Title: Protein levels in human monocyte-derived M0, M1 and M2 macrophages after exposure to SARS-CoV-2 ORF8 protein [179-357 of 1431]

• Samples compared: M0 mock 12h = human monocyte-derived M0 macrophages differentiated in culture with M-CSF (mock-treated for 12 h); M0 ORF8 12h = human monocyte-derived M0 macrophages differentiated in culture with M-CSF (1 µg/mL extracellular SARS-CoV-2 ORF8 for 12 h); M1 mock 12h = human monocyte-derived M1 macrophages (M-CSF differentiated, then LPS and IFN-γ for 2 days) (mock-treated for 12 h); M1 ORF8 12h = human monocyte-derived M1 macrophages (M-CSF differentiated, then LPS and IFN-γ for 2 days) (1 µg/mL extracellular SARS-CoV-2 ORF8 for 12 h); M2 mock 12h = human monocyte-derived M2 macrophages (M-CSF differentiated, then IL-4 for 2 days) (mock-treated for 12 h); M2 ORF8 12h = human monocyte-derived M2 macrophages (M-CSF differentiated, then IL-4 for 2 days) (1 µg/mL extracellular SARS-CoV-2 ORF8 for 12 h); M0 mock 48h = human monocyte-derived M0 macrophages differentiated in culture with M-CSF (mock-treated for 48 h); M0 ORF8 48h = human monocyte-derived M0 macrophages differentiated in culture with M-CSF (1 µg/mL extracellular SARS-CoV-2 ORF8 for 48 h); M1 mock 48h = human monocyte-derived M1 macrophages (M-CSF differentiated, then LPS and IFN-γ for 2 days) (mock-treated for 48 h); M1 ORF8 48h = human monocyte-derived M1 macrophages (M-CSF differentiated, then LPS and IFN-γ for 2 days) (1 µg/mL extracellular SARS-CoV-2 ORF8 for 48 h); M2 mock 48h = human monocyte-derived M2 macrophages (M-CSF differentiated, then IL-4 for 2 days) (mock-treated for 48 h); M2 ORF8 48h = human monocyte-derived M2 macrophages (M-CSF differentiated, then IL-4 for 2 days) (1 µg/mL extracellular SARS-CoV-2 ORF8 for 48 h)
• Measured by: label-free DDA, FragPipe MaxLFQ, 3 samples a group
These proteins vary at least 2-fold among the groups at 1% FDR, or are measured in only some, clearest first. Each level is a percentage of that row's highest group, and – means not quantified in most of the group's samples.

Gene name,Protein,M0 mock 12h,M0 ORF8 12h,M1 mock 12h,M1 ORF8 12h,M2 mock 12h,M2 ORF8 12h,M0 mock 48h,M0 ORF8 48h,M1 mock 48h,M1 ORF8 48h,M2 mock 48h,M2 ORF8 48h
AKAP9,A-kinase anchor protein 9,–,–,8,8,–,–,100,83,8,9,–,–
FBP1,"Fructose-1,6-bisphosphatase 1",78,55,29,34,100,93,61,70,26,37,92,100
EEA1,Early endosome antigen 1,37,37,34,34,83,81,34,37,35,38,100,96
MICAL1,[F-actin]-monooxygenase MICAL1,100,79,31,35,90,81,85,75,29,32,75,66
GPRIN3,G protein-regulated inducer of neurite outgrowth 3,82,76,28,–,100,89,81,75,25,22,98,86
CTSH,Pro-cathepsin H,65,61,24,19,72,83,69,86,23,22,75,100
SERBP1,SERPINE1 mRNA-binding protein 1,80,70,39,48,100,99,67,67,30,42,78,94
UCHL1,Ubiquitin carboxyl-terminal hydrolase isozyme L1,95,66,24,32,80,100,72,72,21,30,74,86
SNTB2,Beta-2-syntrophin,37,37,100,91,30,30,35,36,99,91,29,28
PEPD,Xaa-Pro dipeptidase,100,70,34,35,88,84,83,72,32,33,87,80
RILPL2,RILP-like protein 2,26,27,77,100,–,25,28,26,79,73,18,–
RAB7B,Ras-related protein Rab-7b,68,79,41,35,92,91,68,70,33,31,89,100
TRIM4,E3 ubiquitin-protein ligase TRIM4,95,86,34,32,86,78,100,92,39,49,99,92
AHCY,Adenosylhomocysteinase,85,68,32,38,100,92,76,67,32,38,88,83
MYOF,Myoferlin,37,43,99,83,38,35,40,46,100,99,45,46
SNX5,Sorting nexin-5,88,71,34,41,100,98,81,77,32,40,94,96
MYO18A,Unconventional myosin-XVIIIa,41,42,100,86,48,44,36,41,97,88,50,47
METAP2,Methionine aminopeptidase 2,90,76,35,40,100,100,84,84,29,45,93,93
LRRC25,Leucine-rich repeat-containing protein 25,87,90,36,32,86,83,100,99,33,38,90,82
RPS28,Small ribosomal subunit protein eS28,31,23,23,23,62,100,26,31,15,19,45,96
MMRN1,Multimerin-1,23,30,99,100,–,–,25,17,88,58,–,–
ALAS1,"5-aminolevulinate synthase, non-specific, mitochondrial",–,–,90,100,–,–,–,12,76,91,–,–
PLBD2,Putative phospholipase B-like 2,83,87,44,35,96,100,90,92,42,39,97,97
MX1,Interferon-induced GTP-binding protein Mx1,26,20,70,100,23,26,20,17,62,74,23,12
PILRA,Paired immunoglobulin-like type 2 receptor alpha,37,38,100,92,31,28,41,42,97,83,27,30
SPTBN1,"Spectrin beta chain, non-erythrocytic 1",100,92,39,34,56,51,97,84,38,36,53,46
AMPD3,AMP deaminase 3,60,53,81,100,32,33,58,57,84,87,31,34
ACOT9,"Acyl-coenzyme A thioesterase 9, mitochondrial",44,47,89,75,39,36,51,47,100,90,45,38
CMPK2,"UMP-CMP kinase 2, mitochondrial",–,10,66,87,9,9,–,–,91,100,11,–
GALM,Galactose mutarotase,100,66,31,39,94,84,75,66,31,44,85,76
HSPH1,Heat shock protein 105 kDa,43,44,36,45,93,100,46,51,37,48,99,99
VWA5A,von Willebrand factor A domain-containing protein 5A,98,84,31,40,59,56,100,74,36,37,54,47
IGFLR1,IGF-like family receptor 1,27,28,100,92,25,40,28,29,93,66,21,39
SERPINB9,Serpin B9,47,33,83,100,44,40,35,31,81,83,35,32
GPD2,"Glycerol-3-phosphate dehydrogenase, mitochondrial",41,46,87,77,38,36,47,48,100,90,44,40
FCGR2A,Low affinity immunoglobulin gamma Fc region receptor II-a,77,89,31,21,42,39,100,85,34,21,34,29
HPSE,Heparanase,89,100,48,44,58,61,79,57,39,30,39,35
ERMP1,Endoplasmic reticulum metallopeptidase 1,58,70,39,33,74,70,78,87,37,38,96,100
HDLBP,Vigilin,81,73,41,49,93,100,75,77,36,46,84,96
RAB29,Ras-related protein Rab-7L1,38,38,100,90,36,31,41,38,94,89,37,31
ARSA,Arylsulfatase A,79,90,38,32,79,72,100,86,42,34,98,85
ST3GAL1,"CMP-N-acetylneuraminate-beta-galactosamide-alpha-2,3-sialyltransferase 1",54,62,87,78,29,26,65,64,100,69,28,27
SH3BGRL3,SH3 domain-binding glutamic acid-rich-like protein 3,45,37,30,29,73,100,34,40,23,22,52,75
MMP14,Matrix metalloproteinase-14,30,47,76,71,70,73,34,52,64,52,100,93
LTA4H,Leukotriene A-4 hydrolase,100,63,30,32,65,57,79,76,30,42,55,55
IL4I1,L-amino-acid oxidase,23,24,100,75,37,46,27,40,99,68,41,63
DHTKD1,2-oxoadipate dehydrogenase complex component E1,45,50,85,67,33,30,56,46,100,84,40,29
RAB12,Ras-related protein Rab-12,46,48,98,84,38,34,55,53,100,88,47,43
TFRC,Transferrin receptor protein 1,71,81,49,48,95,87,75,80,38,36,100,92
ERAP2,Endoplasmic reticulum aminopeptidase 2,37,43,84,71,37,36,43,47,97,100,42,42
HEXA,Beta-hexosaminidase subunit alpha,85,96,39,31,83,78,100,88,41,39,94,79
ARPIN,Arpin,100,75,25,36,79,74,78,65,24,28,59,62
ENOSF1,Mitochondrial enolase superfamily member 1,100,71,31,36,80,76,81,70,31,37,64,59
TTYH3,Protein tweety homolog 3,69,100,40,33,79,83,65,57,32,26,71,63
NPC2,NPC intracellular cholesterol transporter 2,50,44,26,19,67,100,46,69,15,20,48,85
FSCN1,Fascin,43,32,94,100,26,24,33,41,84,87,25,25
ALDH5A1,"Succinate-semialdehyde dehydrogenase, mitochondrial",57,72,30,29,75,71,70,67,33,38,100,97
RNH1,Ribonuclease inhibitor,100,76,36,43,88,83,79,72,37,42,73,74
COLGALT1,Procollagen galactosyltransferase 1,78,89,42,38,78,77,95,100,46,44,99,95
SLC29A3,Equilibrative nucleoside transporter 3,82,82,38,29,56,48,100,94,35,35,70,66
DAB2,Disabled homolog 2,59,65,31,31,91,100,61,69,33,36,94,98
RAB34,Ras-related protein Rab-34,41,38,88,75,38,35,45,42,100,78,38,34
VAV1,Proto-oncogene vav,51,45,95,100,44,46,41,40,97,84,40,41
IGF2R,Cation-independent mannose-6-phosphate receptor,38,46,81,73,46,47,41,44,88,100,50,45
ARHGAP26,Rho GTPase-activating protein 26,65,58,–,26,100,97,54,52,–,29,94,89
LILRB4,Leukocyte immunoglobulin-like receptor subfamily B member 4,30,34,78,73,37,36,35,43,100,79,40,44
CLPB,Mitochondrial disaggregase,45,45,100,80,38,35,50,51,100,89,47,44
GLTP,Glycolipid transfer protein,100,72,28,31,53,53,85,71,27,33,53,50
YBX1,Y-box-binding protein 1,76,69,38,44,73,89,71,75,35,47,78,100
PLD3,5'-3' exonuclease PLD3,93,98,35,35,75,69,100,91,34,54,78,62
DDX6,Probable ATP-dependent RNA helicase DDX6,87,70,45,50,93,100,72,73,38,51,90,98
TYROBP,TYRO protein tyrosine kinase-binding protein,56,62,27,27,92,100,62,64,22,33,79,95
FTH1,Ferritin heavy chain,29,37,81,78,29,28,34,36,100,80,33,27
HMOX1,Heme oxygenase 1,51,56,34,100,62,62,58,46,27,64,59,55
MACF1,"Microtubule-actin cross-linking factor 1, isoforms 1/2/3/4/5",46,42,100,97,56,53,41,42,86,84,54,50
LGALS9,Galectin-9,67,67,39,37,87,82,64,73,27,39,100,97
LRRFIP1,Leucine-rich repeat flightless-interacting protein 1,71,68,41,50,100,98,63,66,34,43,89,91
ITGB2,Integrin beta-2,62,70,45,40,89,85,69,75,41,40,97,100
GPNMB,Transmembrane glycoprotein NMB,85,90,37,39,63,60,100,87,34,45,68,65
LYN,Tyrosine-protein kinase Lyn,56,61,100,95,42,43,55,55,92,83,41,38
SERPINH1,Serpin H1,42,49,85,84,36,40,55,59,92,100,47,49
PLOD3,Multifunctional procollagen lysine hydroxylase and glycosyltransferase LH3,65,78,34,34,72,71,79,79,37,38,100,83
SKAP2,Src kinase-associated phosphoprotein 2,78,70,37,39,96,84,74,70,30,41,100,78
LRCH1,Leucine-rich repeat and calponin homology domain-containing protein 1,44,43,100,97,39,36,43,48,99,86,38,42
MMAA,"Methylmalonic aciduria type A protein, mitochondrial",38,41,87,81,31,30,42,43,100,100,45,45
CPD,Carboxypeptidase D,70,63,96,70,40,31,77,53,100,98,51,36
SLC1A3,Excitatory amino acid transporter 1,27,44,100,87,30,30,39,59,81,80,41,39
OTUD4,OTU domain-containing protein 4,36,30,98,100,53,57,34,39,84,85,52,55
SASH3,SAM and SH3 domain-containing protein 3,71,62,22,28,100,80,62,56,20,27,86,63
CKAP4,Cytoskeleton-associated protein 4,48,55,100,89,39,38,55,59,98,91,40,40
SPINT1,Kunitz-type protease inhibitor 1,49,45,44,38,90,84,39,41,30,26,100,75
RMDN3,Regulator of microtubule dynamics protein 3,46,57,89,88,36,35,54,53,91,100,44,40
AHNAK,Neuroblast differentiation-associated protein AHNAK,100,85,43,47,87,95,88,85,36,44,71,89
ARSB,Arylsulfatase B,55,52,36,33,91,82,59,62,36,32,100,100
CSRP1,Cysteine and glycine-rich protein 1,95,70,44,48,100,99,82,78,38,43,79,88
PRXL2B,Prostamide/prostaglandin F synthase,100,75,32,32,62,52,82,81,31,41,63,59
SPTAN1,"Spectrin alpha chain, non-erythrocytic 1",100,99,42,39,59,55,98,86,40,40,58,52
ANKFY1,Rabankyrin-5,76,66,44,51,90,98,66,67,40,43,89,100
ERLIN1,Erlin-1,40,45,100,95,50,48,44,45,98,97,55,53
TNFSF13,Tumor necrosis factor ligand superfamily member 13,27,31,26,20,68,73,47,53,27,21,100,64
ANXA11,Annexin A11,58,49,36,46,89,97,51,50,36,41,89,100
ACSF2,"Medium-chain acyl-CoA ligase ACSF2, mitochondrial",55,56,44,34,71,59,68,70,50,49,100,77
H6PD,GDH/6PGL endoplasmic bifunctional protein,39,49,100,93,58,54,45,44,100,97,67,63
KYNU,Kynureninase,54,40,82,100,44,39,44,47,87,90,33,33
PLIN2,Perilipin-2,63,71,65,70,34,36,66,77,83,100,37,44
RAB11FIP1,Rab11 family-interacting protein 1,91,90,42,38,81,74,100,90,43,44,84,84
FCGR1A,High affinity immunoglobulin gamma Fc receptor I,50,53,100,82,44,35,48,49,88,87,36,28
GIMAP1,GTPase IMAP family member 1,49,54,94,78,41,37,57,58,100,96,41,34
PLEK,Pleckstrin,35,40,85,100,53,61,32,37,72,81,57,49
PTAFR,Platelet-activating factor receptor,52,73,74,97,–,23,73,83,90,100,31,–
NPL,N-acetylneuraminate lyase,100,84,29,41,65,57,85,73,29,37,45,39
H1-4,Histone H1.4,58,68,95,100,19,29,64,58,95,91,50,39
HLA-H,"Putative HLA class I histocompatibility antigen, alpha chain H",38,39,97,81,39,32,49,40,93,100,43,37
EPB41,Protein 4.1,52,58,93,77,36,35,54,61,100,89,40,41
FUCA2,Plasma alpha-L-fucosidase,86,92,45,36,94,85,94,97,52,50,100,90
PARVB,Beta-parvin,60,57,95,100,41,48,49,49,87,75,38,37
PF4,Platelet factor 4,31,36,100,88,25,54,28,27,66,53,26,34
PFKP,"ATP-dependent 6-phosphofructokinase, platelet type",45,41,83,100,83,89,37,40,83,82,81,83
ME3,"NADP-dependent malic enzyme, mitochondrial",51,51,20,–,80,69,60,58,–,20,100,87
FNDC3A,Fibronectin type-III domain-containing protein 3A,85,66,90,68,42,39,100,59,98,85,48,43
ADK,Adenosine kinase,100,71,37,37,88,85,88,74,41,42,74,81
RALA,Ras-related protein Ral-A,46,44,93,79,38,37,54,54,100,83,42,38
CCDC50,Coiled-coil domain-containing protein 50,40,39,97,100,34,34,33,33,93,81,33,29
CCR1,C-C chemokine receptor type 1,55,54,–,20,100,74,70,48,–,32,84,66
AK3,"GTP:AMP phosphotransferase AK3, mitochondrial",18,16,100,59,26,42,19,27,71,60,22,45
PSAP,Prosaposin,82,93,41,39,70,72,100,91,40,41,81,74
CST3,Cystatin-C,–,–,27,26,62,93,43,54,17,–,54,100
DOK2,Docking protein 2,82,62,–,34,100,89,79,70,23,28,99,85
SNX2,Sorting nexin-2,84,72,42,53,100,97,73,69,38,50,93,83
PPP1R18,Phostensin,44,45,97,100,62,60,41,43,91,85,60,67
PLA2G4C,Cytosolic phospholipase A2 gamma,57,63,47,47,36,31,95,100,84,96,63,67
HFE,Hereditary hemochromatosis protein,89,90,–,–,67,64,100,99,–,28,73,69
NMT1,Glycylpeptide N-tetradecanoyltransferase 1,85,67,40,50,100,96,71,74,35,49,87,82
MBP,Myelin basic protein,97,88,39,42,89,100,81,82,32,44,64,80
ALDH1A1,Aldehyde dehydrogenase 1A1,100,78,38,45,71,62,96,81,43,59,62,57
BAZ1A,Bromodomain adjacent to zinc finger domain protein 1A,–,31,100,91,24,32,25,33,97,92,35,26
STXBP2,Syntaxin-binding protein 2,50,47,94,85,49,49,49,49,100,92,52,52
CLIC2,Chloride intracellular channel protein 2,51,34,73,92,42,39,46,49,87,100,43,48
CYB5A,Cytochrome b5,36,42,93,87,37,34,43,50,96,100,52,47
ADGRE2,Adhesion G protein-coupled receptor E2,44,42,39,31,100,80,40,45,36,33,94,88
TNS3,Tensin-3,51,49,79,100,43,50,42,55,74,77,37,52
PRXL2A,Peroxiredoxin-like 2A,48,56,76,64,37,31,59,57,82,100,45,39
GAS7,Growth arrest-specific protein 7,94,84,42,49,77,85,100,92,39,44,72,91
FLNB,Filamin-B,83,81,48,49,82,94,77,80,43,50,74,100
STOML2,"Stomatin-like protein 2, mitochondrial",47,57,93,89,40,42,52,52,100,99,46,43
CCDC88A,Girdin,79,64,46,44,100,88,68,71,36,45,82,81
CUL1,Cullin-1,47,41,94,100,44,47,40,38,88,75,42,37
RIN3,Ras and Rab interactor 3,100,89,27,–,85,84,88,74,30,33,78,71
LMNB1,Lamin-B1,50,60,97,91,51,47,56,53,100,93,47,40
STRN3,Striatin-3,38,41,90,100,39,41,39,39,95,90,34,29
AGPAT4,1-acyl-sn-glycerol-3-phosphate acyltransferase delta,49,53,49,39,86,80,60,53,50,44,100,79
GSDMD,Gasdermin-D,47,37,78,100,49,45,38,31,88,87,44,33
GATM,"Glycine amidinotransferase, mitochondrial",66,77,38,34,78,77,85,80,41,35,93,100
DOCK8,Dedicator of cytokinesis protein 8,50,50,100,85,48,42,52,49,98,83,47,43
FDXR,"NADPH:adrenodoxin oxidoreductase, mitochondrial",37,44,54,50,31,36,49,43,73,100,45,46
WFS1,Wolframin,–,–,–,–,80,60,25,22,–,–,100,85
XRN1,5'-3' exoribonuclease 1,45,43,96,100,42,41,41,36,91,90,36,32
SIGLEC7,Sialic acid-binding Ig-like lectin 7,73,78,46,41,79,73,100,86,52,44,97,94
OAS2,2'-5'-oligoadenylate synthase 2,32,27,94,100,37,41,28,25,88,87,39,30
ANXA2,Annexin A2,100,82,41,50,83,78,86,90,40,46,80,82
EPB41L1,Band 4.1-like protein 1,64,80,47,44,78,85,73,72,47,41,96,100
PRP4K,Serine/threonine-protein kinase PRP4 homolog,41,47,100,88,41,42,40,44,93,82,45,43
MAT2A,S-adenosylmethionine synthase isoform type-2,65,58,44,55,100,94,60,61,42,56,87,83
CLIC4,Chloride intracellular channel protein 4,53,43,80,100,49,46,44,42,80,85,43,41
SPARC,SPARC,76,83,39,43,36,33,100,95,30,30,43,41
SLC25A12,"Electrogenic aspartate/glutamate antiporter SLC25A12, mitochondrial",44,51,93,85,43,42,50,48,100,92,45,41
PNKD,Probable thioesterase PNKD,47,56,100,98,39,39,51,55,97,90,43,46
GLIPR1,Glioma pathogenesis-related protein 1,69,79,39,33,80,80,70,75,35,44,100,91
ATP2B1,Plasma membrane calcium-transporting ATPase 1,58,59,100,80,48,41,63,62,94,80,48,47
ENPP4,Bis(5'-adenosyl)-triphosphatase ENPP4,42,54,97,94,44,44,43,44,100,77,44,41
SLC37A2,Glucose-6-phosphate exchanger SLC37A2,88,96,34,33,61,58,100,86,37,36,66,63
CD151,CD151 antigen,64,68,39,38,77,72,78,82,38,39,97,100
CD300LF,CMRF35-like molecule 1,35,39,100,87,57,49,46,42,94,82,67,52
NAGK,N-acetyl-D-glucosamine kinase,100,77,36,49,81,75,79,74,38,44,58,57
TMT1B,Thiol S-methyltransferase TMT1B,81,83,36,29,100,81,81,77,31,46,78,85
ACOX3,Peroxisomal acyl-coenzyme A oxidase 3,42,46,94,74,49,47,46,47,100,96,56,52
PSTPIP1,Proline-serine-threonine phosphatase-interacting protein 1,91,91,51,52,98,100,91,86,42,49,82,86
BACC1,BPTF-associated chromatin complex component 1,39,33,86,85,26,40,38,42,100,80,19,46
RAC2,Ras-related C3 botulinum toxin substrate 2,62,54,53,47,100,96,57,63,38,37,76,98